**Protein levels in human T cells under acute versus chronic stimulation over eight days (1 to 79 of 634)**

Primary human T cells were stimulated either once (acute) or chronically, an in vitro model of T cell exhaustion, and sampled on days 4, 6 and 8. After a single stimulation, T cells expand and then gradually return toward a resting state, whereas persistent stimulation keeps them activated and pushes them toward a dysfunctional, exhausted phenotype.

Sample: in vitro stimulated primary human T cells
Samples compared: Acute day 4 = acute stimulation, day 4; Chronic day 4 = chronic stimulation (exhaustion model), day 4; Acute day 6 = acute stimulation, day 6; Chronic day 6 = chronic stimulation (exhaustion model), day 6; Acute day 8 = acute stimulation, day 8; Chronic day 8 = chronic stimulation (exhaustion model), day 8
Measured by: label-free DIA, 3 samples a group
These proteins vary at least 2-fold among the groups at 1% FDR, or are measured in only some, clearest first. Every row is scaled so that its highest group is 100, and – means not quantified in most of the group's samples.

SELL – L-selectin [P14151]  Acute day 4 = 8, Chronic day 4 = 4, Acute day 6 = 100, Chronic day 6 = 2, Acute day 8 = 62, Chronic day 8 = 3
ITGAM – Integrin alpha-M [P11215]  Acute day 4 = 1, Chronic day 4 = 3, Acute day 6 = 8, Chronic day 6 = <1, Acute day 8 = 100, Chronic day 8 = 2
LIME1 – Lck-interacting transmembrane adapter 1 [Q9H400]  Acute day 4 = 5, Chronic day 4 = 3, Acute day 6 = 44, Chronic day 6 = 3, Acute day 8 = 100, Chronic day 8 = 4
SAMHD1 – Deoxynucleoside triphosphate triphosphohydrolase SAMHD1 [Q9Y3Z3]  Acute day 4 = 16, Chronic day 4 = 9, Acute day 6 = 48, Chronic day 6 = 8, Acute day 8 = 100, Chronic day 8 = 8
ADA2 – Adenosine deaminase 2 [Q9NZK5]  Acute day 4 = 10, Chronic day 4 = 3, Acute day 6 = 48, Chronic day 6 = 6, Acute day 8 = 100, Chronic day 8 = 14
DPP4 – Dipeptidyl peptidase 4 [P27487]  Acute day 4 = 11, Chronic day 4 = 9, Acute day 6 = 33, Chronic day 6 = 9, Acute day 8 = 100, Chronic day 8 = 13
BIN2 – Bridging integrator 2 [Q9UBW5]  Acute day 4 = 10, Chronic day 4 = 8, Acute day 6 = 43, Chronic day 6 = 6, Acute day 8 = 100, Chronic day 8 = 8
MYO1F – Unconventional myosin-If [O00160]  Acute day 4 = 11, Chronic day 4 = 14, Acute day 6 = 34, Chronic day 6 = 6, Acute day 8 = 100, Chronic day 8 = 8
ARHGAP45 – Rho GTPase-activating protein 45 [Q92619]  Acute day 4 = 16, Chronic day 4 = 12, Acute day 6 = 57, Chronic day 6 = 9, Acute day 8 = 100, Chronic day 8 = 9
GZMB – Granzyme B [P10144]  Acute day 4 = 24, Chronic day 4 = 71, Acute day 6 = 11, Chronic day 6 = 69, Acute day 8 = 5, Chronic day 8 = 100
SLC7A5 – Large neutral amino acids transporter small subunit 1 [Q01650]  Acute day 4 = 66, Chronic day 4 = 89, Acute day 6 = 18, Chronic day 6 = 100, Acute day 8 = 10, Chronic day 8 = 80
LAG3 – Lymphocyte activation gene 3 protein [P18627]  Acute day 4 = 28, Chronic day 4 = 100, Acute day 6 = 4, Chronic day 6 = 48, Acute day 8 = 6, Chronic day 8 = 63
RILPL2 – RILP-like protein 2 [Q969X0]  Acute day 4 = 55, Chronic day 4 = 100, Acute day 6 = 18, Chronic day 6 = 88, Acute day 8 = 8, Chronic day 8 = 76
NAMPT – Nicotinamide phosphoribosyltransferase [P43490]  Acute day 4 = 46, Chronic day 4 = 100, Acute day 6 = 17, Chronic day 6 = 82, Acute day 8 = 11, Chronic day 8 = 66
ALAD – Delta-aminolevulinic acid dehydratase [P13716]  Acute day 4 = 9, Chronic day 4 = 15, Acute day 6 = 100, Chronic day 6 = 3, Acute day 8 = 72, Chronic day 8 = 22
LGALS9 – Galectin-9 [O00182]  Acute day 4 = 8, Chronic day 4 = 5, Acute day 6 = 76, Chronic day 6 = 6, Acute day 8 = 100, Chronic day 8 = 11
GLUL – Glutamine synthetase [P15104]  Acute day 4 = 18, Chronic day 4 = 9, Acute day 6 = 36, Chronic day 6 = 6, Acute day 8 = 100, Chronic day 8 = 2
TRAT1 – T-cell receptor-associated transmembrane adapter 1 [Q6PIZ9]  Acute day 4 = 6, Chronic day 4 = 9, Acute day 6 = 31, Chronic day 6 = 11, Acute day 8 = 100, Chronic day 8 = 6
ADD1 – Alpha-adducin [P35611]  Acute day 4 = 27, Chronic day 4 = 21, Acute day 6 = 66, Chronic day 6 = 16, Acute day 8 = 100, Chronic day 8 = 18
FYB1 – FYN-binding protein 1 [O15117]  Acute day 4 = 19, Chronic day 4 = 11, Acute day 6 = 75, Chronic day 6 = 12, Acute day 8 = 100, Chronic day 8 = 12
ITGA4 – Integrin alpha-4 [P13612]  Acute day 4 = 22, Chronic day 4 = 16, Acute day 6 = 54, Chronic day 6 = 10, Acute day 8 = 100, Chronic day 8 = 12
PYCARD – Apoptosis-associated speck-like protein containing a CARD [Q9ULZ3]  Acute day 4 = 9, Chronic day 4 = 6, Acute day 6 = 35, Chronic day 6 = 12, Acute day 8 = 100, Chronic day 8 = 19
CDC23 – Cell division cycle protein 23 homolog [Q9UJX2]  Acute day 4 = 2, Chronic day 4 = 4, Acute day 6 = 100, Chronic day 6 = 25, Acute day 8 = 3, Chronic day 8 = 85
SLC39A14 – Metal cation symporter ZIP14 [Q15043]  Acute day 4 = 54, Chronic day 4 = 95, Acute day 6 = 15, Chronic day 6 = 84, Acute day 8 = 9, Chronic day 8 = 100
SUN2 – SUN domain-containing protein 2 [Q9UH99]  Acute day 4 = 11, Chronic day 4 = 9, Acute day 6 = 57, Chronic day 6 = 9, Acute day 8 = 100, Chronic day 8 = 11
SLC3A2 – Amino acid transporter heavy chain SLC3A2 [P08195]  Acute day 4 = 69, Chronic day 4 = 89, Acute day 6 = 27, Chronic day 6 = 99, Acute day 8 = 17, Chronic day 8 = 100
TMEM165 – Putative divalent cation/proton antiporter TMEM165 [Q9HC07]  Acute day 4 = 31, Chronic day 4 = 56, Acute day 6 = 24, Chronic day 6 = 54, Acute day 8 = 6, Chronic day 8 = 100
QPCTL – Glutaminyl-peptide cyclotransferase-like protein [Q9NXS2]  Acute day 4 = 38, Chronic day 4 = 82, Acute day 6 = 34, Chronic day 6 = 86, Acute day 8 = 7, Chronic day 8 = 100
PYCR1 – Pyrroline-5-carboxylate reductase 1, mitochondrial [P32322]  Acute day 4 = 78, Chronic day 4 = 100, Acute day 6 = 33, Chronic day 6 = 93, Acute day 8 = 13, Chronic day 8 = 90
ITGB1 – Integrin beta-1 [P05556]  Acute day 4 = 15, Chronic day 4 = 13, Acute day 6 = 49, Chronic day 6 = 16, Acute day 8 = 100, Chronic day 8 = 20
OPTN – Optineurin [Q96CV9]  Acute day 4 = 14, Chronic day 4 = 10, Acute day 6 = 54, Chronic day 6 = 10, Acute day 8 = 100, Chronic day 8 = 16
ACSS1 – Acetyl-coenzyme A synthetase 2-like, mitochondrial [Q9NUB1]  Acute day 4 = 19, Chronic day 4 = 11, Acute day 6 = 65, Chronic day 6 = 14, Acute day 8 = 100, Chronic day 8 = 13
PSTPIP2 – Proline-serine-threonine phosphatase-interacting protein 2 [Q9H939]  Acute day 4 = 39, Chronic day 4 = 69, Acute day 6 = 25, Chronic day 6 = 87, Acute day 8 = 12, Chronic day 8 = 100
SKAP1 – Src kinase-associated phosphoprotein 1 [Q86WV1]  Acute day 4 = 24, Chronic day 4 = 12, Acute day 6 = 74, Chronic day 6 = 12, Acute day 8 = 100, Chronic day 8 = 10
CNN2 – Calponin-2 [Q99439]  Acute day 4 = 15, Chronic day 4 = 13, Acute day 6 = 59, Chronic day 6 = 10, Acute day 8 = 100, Chronic day 8 = 13
ADD3 – Gamma-adducin [Q9UEY8]  Acute day 4 = 27, Chronic day 4 = 21, Acute day 6 = 70, Chronic day 6 = 23, Acute day 8 = 100, Chronic day 8 = 18
BCL10 – B-cell lymphoma/leukemia 10 [O95999]  Acute day 4 = 34, Chronic day 4 = 15, Acute day 6 = 76, Chronic day 6 = 9, Acute day 8 = 100, Chronic day 8 = 19
PTPRCAP – Protein tyrosine phosphatase receptor type C-associated protein [Q14761]  Acute day 4 = 23, Chronic day 4 = 15, Acute day 6 = 55, Chronic day 6 = 11, Acute day 8 = 100, Chronic day 8 = 19
LGALS9B – Galectin-9B [Q3B8N2]  Acute day 4 = 9, Chronic day 4 = 12, Acute day 6 = 64, Chronic day 6 = 7, Acute day 8 = 100, Chronic day 8 = 13
RPL22L1 – Ribosomal protein eL22-like [Q6P5R6]  Acute day 4 = 78, Chronic day 4 = 100, Acute day 6 = 36, Chronic day 6 = 60, Acute day 8 = 7, Chronic day 8 = 57
TPP1 – Tripeptidyl-peptidase 1 [O14773]  Acute day 4 = 14, Chronic day 4 = 10, Acute day 6 = 65, Chronic day 6 = 20, Acute day 8 = 100, Chronic day 8 = 29
P4HA1 – Prolyl 4-hydroxylase subunit alpha-1 [P13674]  Acute day 4 = 45, Chronic day 4 = 46, Acute day 6 = 35, Chronic day 6 = 59, Acute day 8 = 16, Chronic day 8 = 100
DCK – Deoxycytidine kinase [P27707]  Acute day 4 = 29, Chronic day 4 = 19, Acute day 6 = 81, Chronic day 6 = 27, Acute day 8 = 100, Chronic day 8 = 26
SLFN5 – Schlafen family member 5 [Q08AF3]  Acute day 4 = 14, Chronic day 4 = 13, Acute day 6 = 50, Chronic day 6 = 12, Acute day 8 = 100, Chronic day 8 = 12
GRAMD1A – Protein Aster-A [Q96CP6]  Acute day 4 = 46, Chronic day 4 = 84, Acute day 6 = 20, Chronic day 6 = 76, Acute day 8 = 12, Chronic day 8 = 100
KLF13 – Krueppel-like factor 13 [Q9Y2Y9]  Acute day 4 = 26, Chronic day 4 = 8, Acute day 6 = 63, Chronic day 6 = 8, Acute day 8 = 100, Chronic day 8 = 7
XCL1 – Lymphotactin [P47992]  Acute day 4 = 9, Chronic day 4 = 100, Acute day 6 = 8, Chronic day 6 = 76, Acute day 8 = 5, Chronic day 8 = 86
GIMAP7 – GTPase IMAP family member 7 [Q8NHV1]  Acute day 4 = 30, Chronic day 4 = 25, Acute day 6 = 55, Chronic day 6 = 20, Acute day 8 = 100, Chronic day 8 = 12
HLA-DRA – HLA class II histocompatibility antigen, DR alpha chain [P01903]  Acute day 4 = 13, Chronic day 4 = 9, Acute day 6 = 81, Chronic day 6 = 34, Acute day 8 = 100, Chronic day 8 = 51
CAPG – Macrophage-capping protein [P40121]  Acute day 4 = 19, Chronic day 4 = 13, Acute day 6 = 79, Chronic day 6 = 36, Acute day 8 = 100, Chronic day 8 = 68
CD247 – T-cell surface glycoprotein CD3 zeta chain [P20963]  Acute day 4 = 24, Chronic day 4 = 20, Acute day 6 = 59, Chronic day 6 = 7, Acute day 8 = 100, Chronic day 8 = 10
SH2D2A – SH2 domain-containing protein 2A [Q9NP31]  Acute day 4 = 45, Chronic day 4 = 73, Acute day 6 = 16, Chronic day 6 = 86, Acute day 8 = 16, Chronic day 8 = 100
RAB13 – Ras-related protein Rab-13 [P51153]  Acute day 4 = 76, Chronic day 4 = 100, Acute day 6 = 22, Chronic day 6 = 80, Acute day 8 = 16, Chronic day 8 = 77
TAB2 – TGF-beta-activated kinase 1 and MAP3K7-binding protein 2 [Q9NYJ8]  Acute day 4 = 23, Chronic day 4 = 11, Acute day 6 = 39, Chronic day 6 = 18, Acute day 8 = 100, Chronic day 8 = 15
HLA-DRB1 – HLA class II histocompatibility antigen, DRB1 beta chain [P01911]  Acute day 4 = 6, Chronic day 4 = 4, Acute day 6 = 54, Chronic day 6 = 8, Acute day 8 = 100, Chronic day 8 = 17
RIPOR2 – Rho family-interacting cell polarization regulator 2 [Q9Y4F9]  Acute day 4 = 17, Chronic day 4 = 14, Acute day 6 = 40, Chronic day 6 = 15, Acute day 8 = 100, Chronic day 8 = 11
CARHSP1 – Calcium-regulated heat-stable protein 1 [Q9Y2V2]  Acute day 4 = 19, Chronic day 4 = 8, Acute day 6 = 100, Chronic day 6 = 14, Acute day 8 = 52, Chronic day 8 = 10
CAPN2 – Calpain-2 catalytic subunit [P17655]  Acute day 4 = 22, Chronic day 4 = 19, Acute day 6 = 47, Chronic day 6 = 29, Acute day 8 = 100, Chronic day 8 = 34
CORO7 – Coronin-7 [P57737]  Acute day 4 = 20, Chronic day 4 = 19, Acute day 6 = 41, Chronic day 6 = 23, Acute day 8 = 100, Chronic day 8 = 23
UGP2 – UTP--glucose-1-phosphate uridylyltransferase [Q16851]  Acute day 4 = 25, Chronic day 4 = 23, Acute day 6 = 60, Chronic day 6 = 21, Acute day 8 = 100, Chronic day 8 = 20
SYNE2 – Nesprin-2 [Q8WXH0]  Acute day 4 = 22, Chronic day 4 = 21, Acute day 6 = 49, Chronic day 6 = 22, Acute day 8 = 100, Chronic day 8 = 18
ALOX5AP – Arachidonate 5-lipoxygenase-activating protein [P20292]  Acute day 4 = 20, Chronic day 4 = 6, Acute day 6 = 48, Chronic day 6 = 10, Acute day 8 = 100, Chronic day 8 = 12
TMA16 – Translation machinery-associated protein 16 [Q96EY4]  Acute day 4 = 92, Chronic day 4 = 91, Acute day 6 = 39, Chronic day 6 = 100, Acute day 8 = 16, Chronic day 8 = 71
CD70 – CD70 antigen [P32970]  Acute day 4 = 53, Chronic day 4 = 50, Acute day 6 = 30, Chronic day 6 = 81, Acute day 8 = 12, Chronic day 8 = 100
IKBKE – Inhibitor of nuclear factor kappa-B kinase subunit epsilon [Q14164]  Acute day 4 = 20, Chronic day 4 = 8, Acute day 6 = 65, Chronic day 6 = 12, Acute day 8 = 100, Chronic day 8 = 13
TRB – T cell receptor beta chain MC.7.G5 [P0DTU4]  Acute day 4 = 42, Chronic day 4 = 13, Acute day 6 = 75, Chronic day 6 = 18, Acute day 8 = 100, Chronic day 8 = 24
NPC2 – NPC intracellular cholesterol transporter 2 [P61916]  Acute day 4 = 16, Chronic day 4 = 7, Acute day 6 = 44, Chronic day 6 = 18, Acute day 8 = 100, Chronic day 8 = 14
GMFG – Glia maturation factor gamma [O60234]  Acute day 4 = 31, Chronic day 4 = 17, Acute day 6 = 84, Chronic day 6 = 24, Acute day 8 = 100, Chronic day 8 = 21
HK2 – Hexokinase-2 [P52789]  Acute day 4 = 63, Chronic day 4 = 100, Acute day 6 = 36, Chronic day 6 = 70, Acute day 8 = 14, Chronic day 8 = 81
HK3 – Hexokinase-3 [P52790]  Acute day 4 = 80, Chronic day 4 = 100, Acute day 6 = 45, Chronic day 6 = 72, Acute day 8 = 9, Chronic day 8 = 93
RCSD1 – CapZ-interacting protein [Q6JBY9]  Acute day 4 = 25, Chronic day 4 = 17, Acute day 6 = 77, Chronic day 6 = 30, Acute day 8 = 100, Chronic day 8 = 24
AK6 – Adenylate kinase isoenzyme 6 [Q9Y3D8]  Acute day 4 = 100, Chronic day 4 = 91, Acute day 6 = 40, Chronic day 6 = 76, Acute day 8 = 12, Chronic day 8 = 66
CCM2 – Cerebral cavernous malformations 2 protein [Q9BSQ5]  Acute day 4 = 19, Chronic day 4 = 15, Acute day 6 = 100, Chronic day 6 = 18, Acute day 8 = 98, Chronic day 8 = 24
ATP2B4 – Plasma membrane calcium-transporting ATPase 4 [P23634]  Acute day 4 = 9, Chronic day 4 = 11, Acute day 6 = 70, Chronic day 6 = 16, Acute day 8 = 100, Chronic day 8 = 16
ARHGAP15 – Rho GTPase-activating protein 15 [Q53QZ3]  Acute day 4 = 32, Chronic day 4 = 19, Acute day 6 = 78, Chronic day 6 = 17, Acute day 8 = 100, Chronic day 8 = 19
RAB3A – Ras-related protein Rab-3A [P20336]  Acute day 4 = 29, Chronic day 4 = 40, Acute day 6 = 9, Chronic day 6 = 100, Acute day 8 = 5, Chronic day 8 = 77
PINX1 – PIN2/TERF1-interacting telomerase inhibitor 1 [Q96BK5]  Acute day 4 = 58, Chronic day 4 = 100, Acute day 6 = 17, Chronic day 6 = 57, Acute day 8 = 19, Chronic day 8 = 41
SLC12A7 – Solute carrier family 12 member 7 [Q9Y666]  Acute day 4 = 19, Chronic day 4 = 34, Acute day 6 = 69, Chronic day 6 = 9, Acute day 8 = 100, Chronic day 8 = 22
HLA-DPA1 – HLA class II histocompatibility antigen, DP alpha 1 chain [P20036]  Acute day 4 = 12, Chronic day 4 = 8, Acute day 6 = 48, Chronic day 6 = 37, Acute day 8 = 100, Chronic day 8 = 19

Proteins of resting or quiescent T cells, such as L-selectin (SELL), SAMHD1 and LIME1, peak in acutely stimulated cells on days 6 and 8 and stay low under chronic stimulation, while granzyme B, LAG3, SLC7A5 and NAMPT are highest in the chronic groups. Acutely stimulated cells on day 4 still look much like the chronic ones (low SELL, high SLC7A5), so the two arms diverge mainly as the acute cells come to rest.